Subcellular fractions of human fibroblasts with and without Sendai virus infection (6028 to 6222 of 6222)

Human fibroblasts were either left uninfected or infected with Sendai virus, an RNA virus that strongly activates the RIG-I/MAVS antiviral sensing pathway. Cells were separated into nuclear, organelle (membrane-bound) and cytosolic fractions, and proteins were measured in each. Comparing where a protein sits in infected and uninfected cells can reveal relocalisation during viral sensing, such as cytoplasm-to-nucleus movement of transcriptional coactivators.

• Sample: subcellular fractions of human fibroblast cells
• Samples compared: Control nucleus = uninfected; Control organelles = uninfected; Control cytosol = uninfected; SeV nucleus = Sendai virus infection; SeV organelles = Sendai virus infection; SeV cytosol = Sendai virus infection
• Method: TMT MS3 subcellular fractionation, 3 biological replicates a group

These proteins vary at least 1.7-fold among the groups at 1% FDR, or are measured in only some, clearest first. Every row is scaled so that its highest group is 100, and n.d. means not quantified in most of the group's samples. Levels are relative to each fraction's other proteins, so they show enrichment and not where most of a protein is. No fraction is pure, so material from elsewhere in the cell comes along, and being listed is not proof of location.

| symbol | protein | Control nucleus | Control organelles | Control cytosol | SeV nucleus | SeV organelles | SeV cytosol |
| --- | --- | --- | --- | --- | --- | --- | --- |
| ADGRA2 | Adhesion G protein-coupled receptor A2 | 77 | 100 | 46 | 82 | 95 | 46 |
| NCKAP5L | Nck-associated protein 5-like | 58 | 99 | 68 | 55 | 100 | 57 |
| ABCC3 | ATP-binding cassette sub-family C member 3 | 100 | 90 | 44 | 94 | 96 | 46 |
| RBMS3 | RNA-binding motif, single-stranded-interacting protein 3 | 49 | 100 | 57 | 49 | 91 | 50 |
| PIMREG | Protein PIMREG | 86 | 40 | 42 | 100 | 40 | 43 |
| ARID3A | AT-rich interactive domain-containing protein 3A | 100 | 56 | 65 | 91 | 42 | 68 |
| FLT1 | Vascular endothelial growth factor receptor 1 | 55 | 89 | 52 | 56 | 100 | 55 |
| RGS12 | Regulator of G-protein signaling 12 | 42 | 69 | 100 | 44 | 76 | 92 |
| PPP1CA | Serine/threonine-protein phosphatase PP1-alpha catalytic subunit | 70 | 51 | 100 | 71 | 54 | 84 |
| MRPL57 | Large ribosomal subunit protein mL63 | 84 | 100 | 38 | 76 | 95 | 41 |
| QPCTL | Glutaminyl-peptide cyclotransferase-like protein | 59 | 100 | 41 | 62 | 94 | 36 |
| RAD51B | DNA repair protein RAD51 homolog 2 | 86 | 36 | 99 | 99 | 38 | 100 |
| BORCS5 | BLOC-1-related complex subunit 5 | 46 | 96 | 65 | 48 | 100 | 71 |
| SSX2IP | Afadin- and alpha-actinin-binding protein | 60 | 99 | 83 | 50 | 100 | 78 |
| MROH1 | Maestro heat-like repeat-containing protein family member 1 | 66 | 94 | 51 | 61 | 100 | 61 |
| MGAT1 | Alpha-1,3-mannosyl-glycoprotein 2-beta-N-acetylglucosaminyltransferase | 43 | 100 | 47 | 48 | 96 | 43 |
| CFAP410 | Cilia- and flagella-associated protein 410 | 40 | 63 | 96 | 47 | 62 | 100 |
| CHTF18 | Chromosome transmission fidelity protein 18 homolog | 95 | 50 | 73 | 100 | 50 | 78 |
| PIBF1 | Progesterone-induced-blocking factor 1 | 50 | 64 | 97 | 53 | 75 | 100 |
| GAS2L3 | GAS2-like protein 3 | 67 | 100 | 48 | 75 | 78 | 48 |
| PKMYT1 | Membrane-associated tyrosine- and threonine-specific cdc2-inhibitory kinase | 100 | 80 | 42 | 95 | 69 | 42 |
| SASS6 | Spindle assembly abnormal protein 6 homolog | 59 | 91 | 76 | 52 | 100 | 71 |
| SUOX | Sulfite oxidase, mitochondrial | 95 | 100 | 60 | 88 | 92 | 57 |
| SNX33 | Sorting nexin-33 | 54 | 97 | 86 | 54 | 100 | 80 |
| B3GLCT | Beta-1,3-glucosyltransferase | 89 | 100 | 46 | 85 | 94 | 38 |
| SMURF1 | E3 ubiquitin-protein ligase SMURF1 | 63 | 88 | 52 | 62 | 100 | 53 |
| SLC15A4 | Solute carrier family 15 member 4 | 40 | 93 | 55 | 42 | 100 | 50 |
| DHX57 | Putative ATP-dependent RNA helicase DHX57 | 54 | 100 | 75 | 55 | 92 | 75 |
| PIP4K2A | Phosphatidylinositol 5-phosphate 4-kinase type-2 alpha | 92 | 92 | 62 | 97 | 100 | 54 |
| OTUD4 | OTU domain-containing protein 4 | 50 | 78 | 100 | 56 | 91 | 92 |
| TNFAIP1 | BTB/POZ domain-containing adapter for CUL3-mediated RhoA degradation protein 2 | 56 | 91 | 87 | 52 | 100 | 91 |
| MGRN1 | E3 ubiquitin-protein ligase MGRN1 | 73 | 100 | 52 | 78 | 95 | 56 |
| YTHDF3 | YTH domain-containing family protein 3 | 66 | 100 | 54 | 59 | 95 | 57 |
| PMF1 | Polyamine-modulated factor 1 | 94 | 39 | 91 | 100 | 41 | 82 |
| AP2A2 | AP-2 complex subunit alpha-2 | 63 | 97 | 57 | 62 | 100 | 59 |
| BICC1 | Protein bicaudal C homolog 1 | 53 | 75 | 95 | 53 | 78 | 100 |
| BBS1 | BBSome complex member BBS1 | 56 | 98 | 97 | 55 | 100 | 100 |
| EML3 | Echinoderm microtubule-associated protein-like 3 | 63 | 94 | 100 | 48 | 97 | 98 |
| TXNDC5 | Thioredoxin domain-containing protein 5 | 92 | 100 | 54 | 88 | 98 | 57 |
| FRMD4A | FERM domain-containing protein 4A | 53 | 72 | 100 | 59 | 85 | 97 |
| WDR83 | WD repeat domain-containing protein 83 | 70 | 53 | 91 | 79 | 50 | 100 |
| SLC9A1 | Sodium/hydrogen exchanger 1 | 82 | 98 | 40 | 80 | 100 | 37 |
| LRP12 | Low-density lipoprotein receptor-related protein 12 | 66 | 100 | 40 | 59 | 95 | 40 |
| SH3PXD2B | SH3 and PX domain-containing protein 2B | 59 | 100 | 89 | 57 | 98 | 93 |
| GATD1 | Glutamine amidotransferase-like class 1 domain-containing protein 1 | 59 | 83 | 68 | 50 | 100 | 56 |
| DCHS1 | Protocadherin-16 | 68 | 89 | 50 | 69 | 100 | 48 |
| PTPRK | Receptor-type tyrosine-protein phosphatase kappa | 87 | 92 | 54 | 92 | 100 | 62 |
| SMG7 | Nonsense-mediated mRNA decay factor SMG7 | 57 | 92 | 78 | 56 | 100 | 78 |
| FMNL1 | Formin-like protein 1 | 55 | 100 | 75 | 58 | 100 | 83 |
| SMN1 | Survival motor neuron protein | 53 | 87 | 100 | 52 | 99 | 95 |
| SEPTIN5 | Septin-5 | 90 | 84 | 59 | 81 | 100 | 48 |
| GRK6 | G protein-coupled receptor kinase 6 | 78 | 100 | 54 | 76 | 98 | 60 |
| CEP164 | Centrosomal protein of 164 kDa | 52 | 93 | 79 | 50 | 100 | 74 |
| EIF3L | Eukaryotic translation initiation factor 3 subunit L | 56 | 100 | 84 | 56 | 99 | 82 |
| SPRYD3 | SPRY domain-containing protein 3 | 54 | 95 | 100 | 50 | 97 | 96 |
| CSPP1 | Centrosome and spindle pole-associated protein 1 | 47 | 100 | 86 | 48 | 92 | 94 |
| ID3 | DNA-binding protein inhibitor ID-3 | 80 | 45 | 100 | 65 | 44 | 93 |
| PIP5K1C | Phosphatidylinositol 4-phosphate 5-kinase type-1 gamma | 63 | 87 | 41 | 66 | 100 | 38 |
| SLC25A25 | Mitochondrial adenyl nucleotide antiporter SLC25A25 | 63 | 85 | 40 | 52 | 100 | 41 |
| FAT3 | Protocadherin Fat 3 | 58 | 100 | 47 | 49 | 95 | 43 |
| SECISBP2L | Selenocysteine insertion sequence-binding protein 2-like | 54 | 100 | 85 | 57 | 93 | 83 |
| TOR3A | Torsin-3A | 99 | 100 | 40 | 94 | 96 | 44 |
| AGO1 | Protein argonaute-1 | 50 | 100 | 59 | 54 | 97 | 68 |
| FAM193B | Protein FAM193B | 50 | 94 | 52 | 50 | 100 | 46 |
| MRPL14 | Large ribosomal subunit protein uL14m | 100 | 85 | 42 | 90 | 88 | 60 |
| MAP4K3 | Mitogen-activated protein kinase kinase kinase kinase 3 | 64 | 94 | 52 | 62 | 100 | 48 |
| MELK | Maternal embryonic leucine zipper kinase | 54 | 100 | 48 | 52 | 99 | 44 |
| FDXR | NADPH:adrenodoxin oxidoreductase, mitochondrial | 97 | 100 | 53 | 89 | 97 | 48 |
| CYRIB | CYFIP-related Rac1 interactor B | 53 | 88 | 78 | 57 | 100 | 79 |
| CDC42EP2 | Cdc42 effector protein 2 | 65 | 51 | 99 | 62 | 56 | 100 |
| ARL1 | ADP-ribosylation factor-like protein 1 | 54 | 84 | 93 | 55 | 100 | 98 |
| GPBP1L1 | Vasculin-like protein 1 | 49 | 98 | 66 | 49 | 100 | 67 |
| RAB11FIP1 | Rab11 family-interacting protein 1 | 57 | 100 | 74 | 55 | 90 | 77 |
| RAB3A | Ras-related protein Rab-3A | 60 | 100 | 51 | 69 | 92 | 62 |
| KCTD5 | BTB/POZ domain-containing protein KCTD5 | 58 | 53 | 100 | 63 | 71 | 92 |
| ACADSB | Short/branched chain specific acyl-CoA dehydrogenase, mitochondrial | 86 | 100 | 64 | 82 | 84 | 50 |
| DDX3Y | ATP-dependent RNA helicase DDX3Y | 52 | 67 | 85 | 47 | 100 | 61 |
| HIBCH | 3-hydroxyisobutyryl-CoA hydrolase, mitochondrial | 93 | 97 | 57 | 84 | 100 | 63 |
| RPP38 | Ribonuclease P protein subunit p38 | 100 | 44 | 83 | 94 | 41 | 73 |
| HECTD4 | Probable E3 ubiquitin-protein ligase HECTD4 | 51 | 87 | 66 | 55 | 100 | 71 |
| HELZ | Probable helicase with zinc finger domain | 54 | 100 | 65 | 58 | 93 | 68 |
| OLFML3 | Olfactomedin-like protein 3 | 75 | 91 | 47 | 72 | 100 | 46 |
| S100PBP | S100P-binding protein | 100 | 43 | 94 | 89 | 46 | 92 |
| MVB12A | Multivesicular body subunit 12A | 56 | 100 | 75 | 56 | 84 | 85 |
| CPEB2 | Cytoplasmic polyadenylation element-binding protein 2 | 52 | 87 | 78 | 53 | 100 | 75 |
| RECQL4 | ATP-dependent DNA helicase Q4 | 94 | 53 | 93 | 100 | 57 | 94 |
| ABCB8 | Mitochondrial potassium channel ATP-binding subunit | 81 | 94 | 57 | 85 | 100 | 56 |
| EEFSEC | Selenocysteine-specific elongation factor | 96 | 96 | 62 | 83 | 100 | 53 |
| CEP63 | Centrosomal protein of 63 kDa | 45 | 85 | 57 | 46 | 100 | 65 |
| PVR | Poliovirus receptor | 71 | 100 | 46 | 74 | 100 | 52 |
| KLHDC10 | Kelch domain-containing protein 10 | 53 | 46 | 87 | 50 | 46 | 100 |
| SMG9 | Nonsense-mediated mRNA decay factor SMG9 | 55 | 86 | 100 | 67 | 86 | 97 |
| ARL6IP4 | ADP-ribosylation factor-like protein 6-interacting protein 4 | 100 | 54 | 53 | 89 | 58 | 44 |
| STIM2 | Stromal interaction molecule 2 | 66 | 84 | 48 | 66 | 100 | 46 |
| BRIP1 | Fanconi anemia group J protein | 82 | 52 | 83 | 100 | 56 | 95 |
| TIMP2 | Metalloproteinase inhibitor 2 | 66 | 100 | 42 | 64 | 92 | 43 |
| CREB3L1 | Cyclic AMP-responsive element-binding protein 3-like protein 1 | 94 | 100 | 56 | 78 | 93 | 53 |
| CROCC2 | Ciliary rootlet coiled-coil protein 2 | 47 | 78 | 100 | 55 | 100 | 78 |
| MEX3D | RNA-binding protein MEX3D | 49 | 68 | 96 | 53 | 72 | 100 |
| DDX60 | Probable ATP-dependent RNA helicase DDX60 | 43 | 76 | 64 | 56 | 100 | 100 |
| SYNGAP1 | Ras/Rap GTPase-activating protein SynGAP | 48 | 93 | 95 | 50 | 81 | 100 |
| NSUN5 | 28S rRNA (cytosine-C(5))-methyltransferase | 91 | 49 | 92 | 100 | 46 | 94 |
| KCTD3 | BTB/POZ domain-containing protein KCTD3 | 45 | 78 | 69 | 49 | 100 | 61 |
| RPP25L | Ribonuclease P protein subunit p25-like protein | 92 | 61 | 50 | 100 | 54 | 50 |
| MAGI3 | Membrane-associated guanylate kinase, WW and PDZ domain-containing protein 3 | 51 | 51 | 100 | 54 | 57 | 92 |
| LARP1B | La-related protein 1B | 49 | 80 | 100 | 53 | 93 | 98 |
| CCSER2 | Serine-rich coiled-coil domain-containing protein 2 | 59 | 84 | 88 | 55 | 100 | 84 |
| ASCC1 | Activating signal cointegrator 1 complex subunit 1 | 55 | 88 | 73 | 55 | 100 | 71 |
| PHYH | Phytanoyl-CoA dioxygenase, peroxisomal | 63 | 92 | 55 | 58 | 100 | 43 |
| RBMS1 | RNA-binding motif, single-stranded-interacting protein 1 | 49 | 100 | 56 | 59 | 97 | 62 |
| CSF1 | Macrophage colony-stimulating factor 1 | 63 | 52 | 44 | 100 | 85 | 64 |
| PPFIBP2 | Liprin-beta-2 | 56 | 83 | 95 | 54 | 79 | 100 |
| PTP4A2 | Protein tyrosine phosphatase type IVA 2 | 55 | 100 | 79 | 59 | 89 | 80 |
| BTD | Biotinidase | 60 | 100 | 50 | 55 | 84 | 50 |
| CAMK2D | Calcium/calmodulin-dependent protein kinase type II subunit delta | 57 | 100 | 74 | 54 | 91 | 82 |
| POMGNT1 | Protein O-linked-mannose beta-1,2-N-acetylglucosaminyltransferase 1 | 61 | 93 | 53 | 62 | 100 | 56 |
| MARK3 | MAP/microtubule affinity-regulating kinase 3 | 76 | 100 | 57 | 69 | 95 | 46 |
| SREBF2 | Sterol regulatory element-binding protein 2 | 100 | 82 | 52 | 92 | 93 | 58 |
| CCNA2 | Cyclin-A2 | 84 | 63 | 57 | 100 | 58 | 54 |
| STT3B | Dolichyl-diphosphooligosaccharide--protein glycosyltransferase subunit STT3B | 79 | 100 | 48 | 76 | 92 | 51 |
| PDZD11 | PDZ domain-containing protein 11 | 52 | 81 | 97 | 64 | 75 | 100 |
| ALDH1B1 | Aldehyde dehydrogenase X, mitochondrial | 80 | 100 | 51 | 71 | 80 | 55 |
| INPP4A | Inositol polyphosphate-4-phosphatase type I A | 55 | 84 | 100 | 59 | 95 | 97 |
| SBDS | Ribosome maturation protein SBDS | 55 | 95 | 100 | 57 | 87 | 100 |
| FILIP1L | Filamin A-interacting protein 1-like | 100 | 78 | 47 | 95 | 79 | 48 |
| TNFRSF1A | Tumor necrosis factor receptor superfamily member 1A | 76 | 100 | 59 | 62 | 92 | 49 |
| NAA38 | N-alpha-acetyltransferase 38, NatC auxiliary subunit | 48 | 92 | 88 | 46 | 100 | 77 |
| CCHCR1 | Coiled-coil alpha-helical rod protein 1 | 56 | 87 | 100 | 61 | 90 | 89 |
| CEP89 | Centrosomal protein of 89 kDa | 58 | 90 | 56 | 65 | 100 | 49 |
| PLEKHG3 | Pleckstrin homology domain-containing family G member 3 | 73 | 56 | 100 | 66 | 58 | 89 |
| MTFR1L | Mitochondrial fission regulator 1-like | 66 | 100 | 63 | 60 | 95 | 57 |
| LOXL1 | Lysyl oxidase homolog 1 | 80 | 100 | 57 | 76 | 100 | 60 |
| STARD7 | StAR-related lipid transfer protein 7, mitochondrial | 56 | 76 | 100 | 56 | 76 | 98 |
| CD248 | Endosialin | 74 | 100 | 56 | 66 | 92 | 51 |
| NIN | Ninein | 58 | 100 | 97 | 59 | 94 | 87 |
| PTPRF | Receptor-type tyrosine-protein phosphatase F | 82 | 100 | 59 | 69 | 84 | 55 |
| DOCK6 | Dedicator of cytokinesis protein 6 | 71 | 100 | 55 | 74 | 94 | 55 |
| SHKBP1 | SH3KBP1-binding protein 1 | 53 | 75 | 69 | 54 | 100 | 63 |
| ABLIM3 | Actin-binding LIM protein 3 | 95 | 71 | 57 | 100 | 70 | 64 |
| CNTROB | Centrobin | 51 | 100 | 73 | 56 | 96 | 77 |
| IFITM3 | Interferon-induced transmembrane protein 3 | 53 | 77 | 48 | 65 | 100 | 48 |
| IFT80 | Intraflagellar transport protein 80 homolog | 73 | 100 | 57 | 67 | 83 | 57 |
| SLC25A29 | Mitochondrial basic amino acids transporter | 76 | 84 | 49 | 73 | 100 | 49 |
| SCAPER | S phase cyclin A-associated protein in the endoplasmic reticulum | 49 | 100 | 48 | 52 | 95 | 48 |
| CCDC92 | Coiled-coil domain-containing protein 92 | 56 | 82 | 90 | 55 | 79 | 100 |
| PIP4K2C | Phosphatidylinositol 5-phosphate 4-kinase type-2 gamma | 55 | 70 | 100 | 59 | 78 | 96 |
| FDX2 | Ferredoxin-2, mitochondrial | 93 | 90 | 65 | 85 | 100 | 53 |
| RIT1 | GTP-binding protein Rit1 | 68 | 89 | 52 | 60 | 100 | 62 |
| TIA1 | Cytotoxic granule associated RNA binding protein TIA1 | 99 | 55 | 63 | 100 | 55 | 60 |
| OGFOD3 | 2-oxoglutarate and iron-dependent oxygenase domain-containing protein 3 | 89 | 89 | 53 | 100 | 88 | 49 |
| DHX35 | Probable ATP-dependent RNA helicase DHX35 | 95 | 68 | 52 | 100 | 57 | 57 |
| ICE2 | Little elongation complex subunit 2 | 100 | 52 | 52 | 88 | 49 | 63 |
| BBS4 | BBSome complex member BBS4 | 55 | 100 | 79 | 59 | 92 | 82 |
| TMEM63B | Mechanosensitive cation channel TMEM63B | 55 | 100 | 53 | 59 | 92 | 66 |
| RPS21 | Small ribosomal subunit protein eS21 | 56 | 87 | 54 | 79 | 100 | 54 |
| DNAJB12 | DnaJ homolog subfamily B member 12 | 78 | 100 | 55 | 82 | 98 | 53 |
| SKA1 | SKA complex subunit 1 | 62 | 89 | 88 | 55 | 82 | 100 |
| TRMT2A | tRNA (uracil-5-)-methyltransferase homolog A | 100 | 58 | 94 | 100 | 64 | 100 |
| CCDC9B | Coiled-coil domain-containing protein 9B | 55 | 76 | 79 | 54 | 100 | 62 |
| ABLIM1 | Actin-binding LIM protein 1 | 94 | 76 | 57 | 100 | 77 | 54 |
| TARBP2 | RISC-loading complex subunit TARBP2 | 54 | 100 | 74 | 59 | 97 | 77 |
| CNOT8 | CCR4-NOT transcription complex subunit 8 | 59 | 90 | 63 | 56 | 100 | 61 |
| EFEMP2 | EGF-containing fibulin-like extracellular matrix protein 2 | 53 | 100 | 57 | 54 | 91 | 64 |
| KIFC3 | Kinesin-like protein KIFC3 | 61 | 100 | 72 | 49 | 95 | 64 |
| MIEF1 | Mitochondrial dynamics protein MIEF1 | 60 | 100 | 89 | 52 | 85 | 85 |
| RAB11FIP5 | Rab11 family-interacting protein 5 | 56 | 95 | 62 | 57 | 100 | 57 |
| GTPBP2 | GTP-binding protein 2 | 54 | 85 | 87 | 56 | 95 | 100 |
| WASF1 | Actin-binding protein WASF1 | 57 | 89 | 94 | 58 | 100 | 93 |
| REEP3 | Receptor expression-enhancing protein 3 | 57 | 100 | 59 | 67 | 96 | 82 |
| SHB | SH2 domain-containing adapter protein B | 50 | 100 | 76 | 55 | 98 | 58 |
| TIMP1 | Metalloproteinase inhibitor 1 | 95 | 100 | 51 | 99 | 97 | 52 |
| ZFHX4 | Zinc finger homeobox protein 4 | 100 | 54 | 56 | 95 | 62 | 51 |
| TUBG1 | Tubulin gamma-1 chain | 63 | 94 | 52 | 63 | 100 | 59 |
| MEGF6 | Multiple epidermal growth factor-like domains protein 6 | 60 | 90 | 51 | 59 | 100 | 62 |
| CNPY2 | Protein canopy homolog 2 | 71 | 88 | 54 | 70 | 100 | 58 |
| AMFR | E3 ubiquitin-protein ligase AMFR | 73 | 100 | 56 | 75 | 96 | 62 |
| EPN2 | Epsin-2 | 75 | 96 | 57 | 84 | 100 | 59 |
| NHEJ1 | Non-homologous end-joining factor 1 | 59 | 57 | 99 | 57 | 57 | 100 |
| SPATA20 | Spermatogenesis-associated protein 20 | 98 | 96 | 56 | 100 | 99 | 63 |
| MARCHF5 | E3 ubiquitin-protein ligase MARCHF5 | 83 | 93 | 61 | 79 | 100 | 57 |
| TXNDC11 | Thioredoxin domain-containing protein 11 | 84 | 98 | 58 | 75 | 100 | 55 |
| UNKL | Putative E3 ubiquitin-protein ligase UNKL | 63 | 92 | 100 | 57 | 83 | 93 |
| CETN3 | Centrin-3 | 60 | 100 | 85 | 58 | 100 | 72 |
| SMAD5 | Mothers against decapentaplegic homolog 5 | 55 | 66 | 79 | 55 | 54 | 100 |
| FRS2 | Fibroblast growth factor receptor substrate 2 | 58 | 95 | 61 | 58 | 100 | 59 |
| LZTS2 | Leucine zipper putative tumor suppressor 2 | 54 | 59 | 73 | 64 | 74 | 100 |
| RAB43 | Ras-related protein Rab-43 | 59 | 100 | 70 | 54 | 93 | 71 |
| MAP2K7 | Dual specificity mitogen-activated protein kinase kinase 7 | 60 | 99 | 76 | 56 | 100 | 77 |
| POC1A | POC1 centriolar protein homolog A | 73 | 100 | 57 | 82 | 89 | 59 |
| PHLDA3 | Pleckstrin homology-like domain family A member 3 | 58 | 100 | 69 | 53 | 88 | 64 |
| UVRAG | UV radiation resistance-associated gene protein | 57 | 89 | 90 | 60 | 100 | 95 |
| CDKL5 | Cyclin-dependent kinase-like 5 | 71 | 97 | 63 | 69 | 100 | 56 |
| RPL26 | Large ribosomal subunit protein uL24 | 71 | 90 | 64 | 66 | 100 | 56 |
| TTC7B | Tetratricopeptide repeat protein 7B | 66 | 93 | 63 | 57 | 100 | 68 |
| CHCHD5 | Coiled-coil-helix-coiled-coil-helix domain-containing protein 5 | 89 | 100 | 56 | 84 | 77 | 57 |